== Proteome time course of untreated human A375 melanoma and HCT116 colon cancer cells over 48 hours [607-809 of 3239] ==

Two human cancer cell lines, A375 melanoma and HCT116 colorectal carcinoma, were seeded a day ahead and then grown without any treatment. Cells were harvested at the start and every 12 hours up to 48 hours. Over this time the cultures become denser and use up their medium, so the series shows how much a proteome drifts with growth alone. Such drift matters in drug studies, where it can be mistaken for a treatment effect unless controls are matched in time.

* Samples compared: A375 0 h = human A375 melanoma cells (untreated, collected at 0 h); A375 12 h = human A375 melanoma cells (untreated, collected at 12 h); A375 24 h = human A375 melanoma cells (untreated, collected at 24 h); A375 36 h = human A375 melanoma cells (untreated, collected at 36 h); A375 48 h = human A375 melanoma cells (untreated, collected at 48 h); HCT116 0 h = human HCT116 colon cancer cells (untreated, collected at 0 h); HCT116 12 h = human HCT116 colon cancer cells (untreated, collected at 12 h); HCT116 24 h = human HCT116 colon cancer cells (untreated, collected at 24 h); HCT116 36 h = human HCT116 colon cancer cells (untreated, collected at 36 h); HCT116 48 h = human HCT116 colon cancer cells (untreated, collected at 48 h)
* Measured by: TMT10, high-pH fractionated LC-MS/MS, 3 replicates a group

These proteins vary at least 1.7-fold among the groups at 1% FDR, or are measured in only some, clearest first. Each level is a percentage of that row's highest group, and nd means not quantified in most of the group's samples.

gene name	description	A375 0 h	A375 12 h	A375 24 h	A375 36 h	A375 48 h	HCT116 0 h	HCT116 12 h	HCT116 24 h	HCT116 36 h	HCT116 48 h
CPNE2	Copine-2	36	33	35	36	43	77	79	86	92	100
BCOR	BCL-6 corepressor	100	99	96	90	87	42	42	35	36	35
ADD3	Gamma-adducin	81	87	100	98	95	37	35	39	48	60
ARHGAP23	Rho GTPase-activating protein 23	27	27	31	35	40	70	76	75	86	100
PAG1	Phosphoprotein associated with glycosphingolipid-enriched microdomains 1	91	100	77	85	76	28	33	27	28	34
VAMP5	Vesicle-associated membrane protein 5	70	74	79	88	100	31	32	26	27	29
ACOT1/ACOT2	Acyl-coenzyme A thioesterase 1	14	13	15	15	20	100	21	79	21	62
SAPCD2	Suppressor APC domain-containing protein 2	43	38	31	30	29	95	100	95	84	83
PHLDA2	Pleckstrin homology-like domain family A member 2	57	49	44	40	34	100	91	87	83	74
AMPD3	AMP deaminase 3	49	27	19	21	20	100	96	82	82	82
SEMA3A	Semaphorin-3A	100	75	70	70	89	46	33	27	36	39
DECR1	2,4-dienoyl-CoA reductase [(3E)-enoyl-CoA-producing], mitochondrial	43	42	47	54	68	76	78	78	86	100
RPL22L1	Ribosomal protein eL22-like	33	30	30	28	28	83	100	99	87	80
CAPN1	Calpain-1 catalytic subunit	35	35	45	42	48	85	90	96	88	100
GRAMD1B	Protein Aster-B	70	67	73	77	100	40	39	28	24	30
SKIC3	Superkiller complex protein 3	68	72	85	90	100	36	34	34	35	36
ABCD1	ATP-binding cassette sub-family D member 1	63	71	81	87	100	28	37	28	31	40
HUWE1	E3 ubiquitin-protein ligase HUWE1	76	75	85	91	100	46	44	45	48	49
ENC1	Ectoderm-neural cortex protein 1	100	64	37	26	18	76	43	22	20	27
RNASET2	Ribonuclease T2	50	40	35	39	42	92	76	81	91	100
SLK	STE20-like serine/threonine-protein kinase	80	83	93	94	100	44	44	47	48	50
SVIL	Supervillin	72	74	85	88	100	44	43	43	42	40
PFKP	ATP-dependent 6-phosphofructokinase, platelet type	45	45	45	46	49	98	80	100	73	84
TTC4	Tetratricopeptide repeat protein 4	50	52	53	51	44	82	90	100	95	88
AMACR	Alpha-methylacyl-CoA racemase	60	53	56	72	100	54	45	23	25	25
HELLS	Lymphoid-specific helicase	86	79	66	52	41	94	98	98	100	98
DNAJC6	Auxilin	58	61	79	85	100	28	30	30	33	34
ACSS3	Acyl-CoA synthetase short-chain family member 3, mitochondrial	46	44	53	67	100	23	20	16	17	15
LGMN	Legumain	27	27	33	39	51	59	65	75	82	100
PTMA	Prothymosin alpha	41	36	27	36	40	96	69	93	65	100
RPGR	X-linked retinitis pigmentosa GTPase regulator	62	61	72	76	100	40	40	43	40	41
CTSL	Procathepsin L	55	63	84	84	100	32	38	47	44	44
SDC3	Syndecan-3	21	37	66	78	100	20	28	29	33	40
BABAM1	BRISC and BRCA1-A complex member 1	80	83	91	95	100	44	46	47	47	48
MDC1	Mediator of DNA damage checkpoint protein 1	62	58	51	48	43	97	97	95	100	94
FUNDC2	FUN14 domain-containing protein 2	100	96	87	78	82	38	38	42	35	36
TBX2	T-box transcription factor TBX2	58	87	100	94	86	23	28	21	22	24
NLGN4X/NLGN4Y	Neuroligin-4, X-linked	55	59	67	100	88	17	12	16	21	24
BAX	Apoptosis regulator BAX	96	100	81	98	92	36	38	38	39	40
HEBP1	Heme-binding protein 1	37	34	37	41	51	78	83	95	95	100
ADAM9	Disintegrin and metalloproteinase domain-containing protein 9	46	47	47	47	48	89	98	100	98	100
ACADVL	Very long-chain specific acyl-CoA dehydrogenase, mitochondrial	74	75	87	100	94	40	40	42	42	45
BZW1	eIF5-mimic protein 2	46	46	43	38	38	100	96	96	90	88
PLCB3	1-phosphatidylinositol 4,5-bisphosphate phosphodiesterase beta-3	45	43	45	45	48	79	81	85	91	100
BCAR3	Breast cancer anti-estrogen resistance protein 3	82	89	100	95	79	52	51	43	40	37
BAIAP2	BAR/IMD domain-containing adapter protein 2	37	38	36	33	33	91	100	98	91	86
SLC27A6	Long-chain fatty acid transport protein 6	22	22	17	17	16	83	81	81	89	100
GCHFR	GTP cyclohydrolase 1 feedback regulatory protein	40	61	100	100	96	21	21	17	13	16
CAPN5	Calpain-5	57	64	80	87	100	31	29	31	34	39
BMP2K	BMP-2-inducible protein kinase	54	48	43	40	40	92	90	93	95	100
TXNDC9	Thioredoxin domain-containing protein 9	100	94	83	75	61	47	46	43	41	37
HACL1	2-hydroxyacyl-CoA lyase 1	80	75	80	86	100	52	40	36	37	35
SMAP1	Stromal membrane-associated protein 1	100	96	80	75	71	32	27	17	18	20
SRPRA	Signal recognition particle receptor subunit alpha	90	100	81	100	80	46	45	43	44	46
HK1	Hexokinase-1	72	77	86	92	100	46	45	48	48	53
DLG1	Disks large homolog 1	43	45	49	48	51	78	88	96	95	100
PRR5-ARHGAP8	PRR5-ARHGAP8 readthrough	37	35	32	33	36	90	79	91	95	100
WWC1	Protein KIBRA	34	28	18	18	22	100	71	85	77	66
CD63	CD63 antigen	53	66	100	100	79	22	27	31	33	34
HSPA4L	Heat shock 70 kDa protein 4L	45	49	48	45	43	77	85	92	96	100
KIF11	Kinesin-like protein KIF11	100	83	70	58	47	57	56	52	48	42
S100A3	Protein S100-A3	97	65	90	88	100	33	26	26	24	31
CMBL	Carboxymethylenebutenolidase homolog	43	47	57	59	62	71	76	84	89	100
PLCH1	1-phosphatidylinositol 4,5-bisphosphate phosphodiesterase eta-1	31	31	29	33	31	75	80	86	90	100
PC	Pyruvate carboxylase, mitochondrial	73	71	81	88	100	47	43	40	42	46
TCP11L1	T-complex protein 11-like protein 1	99	95	90	90	100	48	44	37	39	41
EHBP1	EH domain-binding protein 1	72	77	88	90	100	46	45	48	49	48
SLC2A3/SLC2A14	Solute carrier family 2, facilitated glucose transporter member 3	63	70	84	94	100	29	30	26	27	25
PLS1	Plastin-1	44	44	42	45	48	84	79	92	94	100
MAN2B1	Lysosomal alpha-mannosidase	75	74	82	89	100	46	39	35	38	39
SMTN	Smoothelin	89	65	53	47	39	100	86	70	62	54
NUP214	Nuclear pore complex protein Nup214	100	98	99	94	92	50	49	47	48	47
SETD7	Histone-lysine N-methyltransferase SETD7	42	47	48	49	53	86	94	100	98	92
GNAQ	Guanine nucleotide-binding protein G(q) subunit alpha	54	66	89	88	100	40	41	50	52	58
STEAP2	Metalloreductase STEAP2	63	47	25	26	33	100	92	89	86	90
RAB25	Ras-related protein Rab-25	23	18	18	16	21	87	96	95	100	92
FKBP5	Peptidyl-prolyl cis-trans isomerase FKBP5	39	41	43	42	47	84	83	94	94	100
CORO2B	Coronin-2B	100	86	88	90	95	51	43	37	34	31
LRRC8C	Volume-regulated anion channel subunit LRRC8C	75	64	21	26	27	100	82	51	54	53
ITGB8	Integrin beta-8	90	82	81	85	100	39	34	27	30	34
COX17	Cytochrome c oxidase copper chaperone	38	29	100	56	70	31	26	34	30	36
ALDH1B1	Aldehyde dehydrogenase X, mitochondrial	43	40	42	43	50	83	85	83	76	100
C18orf32	UPF0729 protein C18orf32	41	44	40	40	45	96	100	95	93	88
SLC39A14	Metal cation symporter ZIP14	44	42	35	32	29	89	94	100	89	75
NR4A1	Nuclear receptor subfamily 4immunitygroup A member 1	100	84	78	74	60	57	50	37	38	36
PPM1F	Protein phosphatase 1F	100	88	94	97	100	48	41	34	35	33
AHR	Aryl hydrocarbon receptor	75	82	87	95	100	45	41	44	49	55
CDKN2AIP	CDKN2A-interacting protein	90	91	94	93	100	46	48	45	47	49
IGF1R	Insulin-like growth factor 1 receptor	60	62	72	81	100	32	32	28	28	30
S100A6	Protein S100-A6	68	49	100	65	86	29	19	33	20	41
APOBEC3G	DNA dC->dU-editing enzyme APOBEC-3G	69	73	95	100	91	34	28	27	28	33
PLGRKT	Plasminogen receptor (KT)	74	75	78	83	100	36	36	35	37	37
PCDHB16	Protocadherin beta-16	57	71	97	100	99	32	33	34	31	34
TRMT6	tRNA (adenine(58)-N(1))-methyltransferase non-catalytic subunit TRM6	100	98	95	82	72	55	51	47	45	40
ACOT13	Acyl-coenzyme A thioesterase 13	44	39	37	40	50	94	100	92	96	99
IFRD1	Interferon-related developmental regulator 1	74	58	41	41	50	100	98	80	58	53
ZC3H8	Zinc finger CCCH domain-containing protein 8	49	49	47	42	38	74	83	100	92	83
PAK6	Serine/threonine-protein kinase PAK 6	41	40	37	35	33	92	100	91	92	86
WASHC3	WASH complex subunit 3	88	88	94	96	100	46	42	43	43	45
P3H2	Prolyl 3-hydroxylase 2	100	97	95	91	91	51	47	38	38	41
PRKD3	Serine/threonine-protein kinase D3	65	70	75	82	100	25	26	25	25	28
MYO1E	Unconventional myosin-Ie	79	81	92	94	100	44	42	44	46	48
LARGE2	Xylosyl- and glucuronyltransferase LARGE2	52	29	11	16	12	100	69	27	34	29
CCNB1	G2/mitotic-specific cyclin-B1	87	67	54	46	36	100	91	92	83	68
TSPAN5	Tetraspanin-5	30	34	27	29	26	100	83	94	82	68
POGLUT2	Protein O-glucosyltransferase 2	99	100	97	93	90	40	42	39	38	36
UBXN2A	UBX domain-containing protein 2A	82	98	93	97	100	32	38	41	34	40
FDXR	NADPH:adrenodoxin oxidoreductase, mitochondrial	35	38	37	38	41	70	74	75	85	100
SLC35G2	Solute carrier family 35 member G2	89	88	93	86	100	31	24	21	21	20
GALNT3	Polypeptide N-acetylgalactosaminyltransferase 3	16	20	17	16	17	70	100	70	71	78
SHFL	Shiftless antiviral inhibitor of ribosomal frameshifting protein	48	60	73	87	100	32	36	39	42	51
PBXIP1	Pre-B-cell leukemia transcription factor-interacting protein 1	52	62	76	86	100	39	35	38	44	54
DHCR7	7-dehydrocholesterol reductase	38	41	61	60	67	60	64	78	86	100
STEAP1/STEAP1B	STEAP1 protein	40	25	13	20	14	100	86	87	84	69
SLC6A15	Sodium-dependent neutral amino acid transporter B(0)AT2	94	86	99	100	97	19	18	19	19	20
DDX3Y	ATP-dependent RNA helicase DDX3Y	43	29	24	26	26	97	100	97	88	89
KAT2B	Histone acetyltransferase KAT2B	42	62	40	27	37	72	100	44	36	30
UBE2Q1	Ubiquitin-conjugating enzyme E2 Q1	92	95	100	98	98	49	50	51	51	48
BCL7B	B-cell CLL/lymphoma 7 protein family member B	100	94	91	81	71	37	41	40	39	43
ATP1A3	Sodium/potassium-transporting ATPase subunit alpha-3	31	28	29	25	26	80	86	88	90	100
ERBB3	Receptor tyrosine-protein kinase erbB-3	63	71	89	92	100	37	36	28	28	29
GSK3B	Glycogen synthase kinase-3 beta	62	66	79	88	100	44	48	54	53	51
HEBP2	Heme-binding protein 2	39	43	42	45	52	87	100	88	84	99
GAS6	Growth arrest-specific protein 6	29	27	27	23	25	71	97	100	85	88
ARHGEF2	Rho guanine nucleotide exchange factor 2	95	97	96	100	86	43	40	42	41	38
UFL1	E3 UFM1-protein ligase 1	49	47	50	52	56	90	97	100	97	92
ECI1	Enoyl-CoA delta isomerase 1, mitochondrial	39	38	40	45	54	83	91	91	94	100
AHNAK2	Protein AHNAK2	50	37	25	26	28	100	82	68	76	79
RRM2	Ribonucleoside-diphosphate reductase subunit M2	94	72	54	42	36	100	95	86	76	66
CEP170	Centrosomal protein of 170 kDa	85	85	93	93	100	47	48	49	51	50
MTPAP	Poly(A) RNA polymerase, mitochondrial	52	52	51	50	49	98	100	100	99	98
IFIT3	Interferon-induced protein with tetratricopeptide repeats 3	73	86	98	98	100	36	35	36	38	44
DPYSL2	Dihydropyrimidinase-related protein 2	88	91	100	99	90	48	48	44	48	57
DLGAP5	Disks large-associated protein 5	75	68	55	48	42	100	98	96	94	81
SOBP	Sine oculis-binding protein homolog	37	40	43	46	56	85	86	93	97	100
PLK1	Serine/threonine-protein kinase PLK1	84	70	58	47	40	96	100	100	85	70
VANGL1	Vang-like protein 1	45	42	33	31	32	82	85	95	98	100
LHFPL2	LHFPL tetraspan subfamily member 2 protein	58	64	70	82	100	26	28	30	36	37
NIPAL3	NIPA-like protein 3	37	52	66	75	100	19	18	17	19	20
COBL	Protein cordon-bleu	30	29	31	26	28	74	82	98	100	86
CARHSP1	Calcium-regulated heat-stable protein 1	73	85	98	96	100	38	42	49	53	61
PPA2	Inorganic pyrophosphatase 2, mitochondrial	45	47	51	57	67	74	77	82	87	100
PRKCQ	Protein kinase C theta type	67	81	91	89	100	39	35	36	38	44
KDM5B	Lysine-specific demethylase 5B	75	89	100	99	100	50	43	41	40	45
PLPP1	Phospholipid phosphatase 1	54	66	81	88	100	30	23	32	36	39
PTP4A1	Protein tyrosine phosphatase type IVA 1	45	43	46	45	49	84	90	100	91	90
HSP90AB2P	Putative heat shock protein HSP 90-beta 2	28	36	54	53	49	39	58	100	83	91
WARS2	Tryptophan--tRNA ligase, mitochondrial	92	94	98	95	100	41	43	43	42	42
FNBP1L	Formin-binding protein 1-like	45	50	56	61	65	69	77	87	92	100
ATP2A3	Sarcoplasmic/endoplasmic reticulum calcium ATPase 3	29	27	27	35	32	64	58	64	87	100
AMIGO2	Amphoterin-induced protein 2	100	70	52	46	49	32	30	21	22	18
NCAM1	Neural cell adhesion molecule 1	70	43	3	8	5	100	8	2	7	4
TM7SF3	Transmembrane 7 superfamily member 3	78	86	95	99	100	37	39	38	41	37
RPRD1A	Regulation of nuclear pre-mRNA domain-containing protein 1A	72	47	34	38	40	100	81	68	69	69
S100B	Protein S100-B	66	51	92	100	97	12	10	9	10	9
LMBRD2	G-protein coupled receptor-associated protein LMBRD2	45	53	73	79	100	14	12	19	15	17
CARMIL1	F-actin-uncapping protein LRRC16A	45	43	44	45	48	83	78	82	89	100
MICAL2	[F-actin]-monooxygenase MICAL2	30	29	25	26	27	95	100	90	77	69
CRYBG1	Beta/gamma crystallin domain-containing protein 1	79	88	100	100	98	43	44	43	47	54
ASPH	Aspartyl/asparaginyl beta-hydroxylase	47	47	49	54	67	84	89	96	96	100
CDCA2	Cell division cycle-associated protein 2	79	66	54	45	40	100	98	98	87	76
RECQL	ATP-dependent DNA helicase Q1	86	94	72	100	72	37	37	38	40	40
TUBB1	Tubulin beta-1 chain	73	65	40	37	37	100	94	53	42	36
SSH3	Protein phosphatase Slingshot homolog 3	33	37	46	54	71	62	61	71	78	100
PRORP	Mitochondrial ribonuclease P catalytic subunit	57	55	48	50	53	96	97	94	100	100
DYNLT1	Dynein light chain Tctex-type 1	36	38	37	31	24	85	96	98	100	91
VTI1A	Vesicle transport through interaction with t-SNAREs homolog 1A	41	45	48	47	49	85	99	100	97	96
FRRS1	Ferric-chelate reductase 1	36	43	47	49	55	60	73	85	100	96
PDP1	[Pyruvate dehydrogenase [acetyl-transferring]]-phosphatase 1, mitochondrial	51	48	40	40	43	98	100	97	95	98
EIF4A2	Eukaryotic initiation factor 4A-II	43	46	51	57	66	75	84	88	93	100
GALM	Galactose mutarotase	36	32	25	24	26	73	76	71	85	100
RIDA	2-iminobutanoate/2-iminopropanoate deaminase	34	40	48	52	59	61	69	87	92	100
KANK1	KN motif and ankyrin repeat domain-containing protein 1	100	86	78	77	80	58	53	38	37	33
ARMC6	Armadillo repeat-containing protein 6	100	97	88	79	67	52	51	48	44	41
ENG	Endoglin	93	100	95	88	78	25	26	24	24	24
NID1	Nidogen-1	34	35	48	62	100	28	26	24	23	24
CTSC	Dipeptidyl peptidase 1	88	99	97	97	100	41	33	34	33	35
WBP11	WW domain-binding protein 11	84	86	100	91	87	43	48	54	53	53
ORC6	Origin recognition complex subunit 6	91	79	67	51	43	89	95	100	97	81
IRF2	Interferon regulatory factor 2	63	77	90	94	100	27	33	35	40	44
CAMSAP3	Calmodulin-regulated spectrin-associated protein 3	28	27	25	23	23	73	58	80	92	100
CNP	2',3'-cyclic-nucleotide 3'-phosphodiesterase	60	67	85	95	100	36	36	40	42	44
RRAS2	Ras-related protein R-Ras2	41	43	45	45	49	87	90	98	100	98
LRP1	Prolow-density lipoprotein receptor-related protein 1	42	44	53	67	100	31	27	25	24	23
ARVCF	Splicing regulator ARVCF	43	35	34	34	38	72	72	73	85	100
CHRNA5	Neuronal acetylcholine receptor subunit alpha-5	26	42	30	23	19	97	95	85	100	96
KIF7	Kinesin-like protein KIF7	90	95	94	94	100	45	36	25	27	29
CPVL	Probable serine carboxypeptidase CPVL	36	31	31	32	31	62	78	83	91	100
PCBD2	Pterin-4-alpha-carbinolamine dehydratase 2	46	49	46	45	47	100	100	96	94	93
ARHGEF5	Rho guanine nucleotide exchange factor 5	18	18	14	15	16	100	87	72	79	74
PDE4D	3',5'-cyclic-AMP phosphodiesterase 4D	92	86	87	98	100	21	22	24	12	20
STRA6	Receptor for retinol uptake STRA6	49	55	78	86	100	20	31	17	16	19
SDHA	Succinate dehydrogenase [ubiquinone] flavoprotein subunit, mitochondrial	44	48	59	61	73	69	75	87	88	100
ANKH	Mineralization regulator ANKH	39	44	63	79	100	27	28	25	26	26
UBASH3B	Ubiquitin-associated and SH3 domain-containing protein B	89	92	100	98	99	46	46	45	48	50
FAM168A	Protein FAM168A	44	56	80	85	100	30	32	47	59	64
INPP4B	Inositol polyphosphate 4-phosphatase type II	68	65	73	79	100	44	37	34	39	47
MAIP1	m-AAA protease-interacting protein 1, mitochondrial	49	50	54	54	57	88	95	100	97	96
IFI30	Gamma-interferon-inducible lysosomal thiol reductase	40	38	44	52	57	82	77	77	80	100
PPRC1	Peroxisome proliferator-activated receptor gamma coactivator-related protein 1	74	65	54	45	40	100	100	84	77	60
ESPN	Espin	35	35	36	40	40	87	87	93	98	100
METAP2	Methionine aminopeptidase 2	64	66	56	41	28	76	70	100	71	73
CLSPN	Claspin	100	71	55	46	32	65	65	60	59	51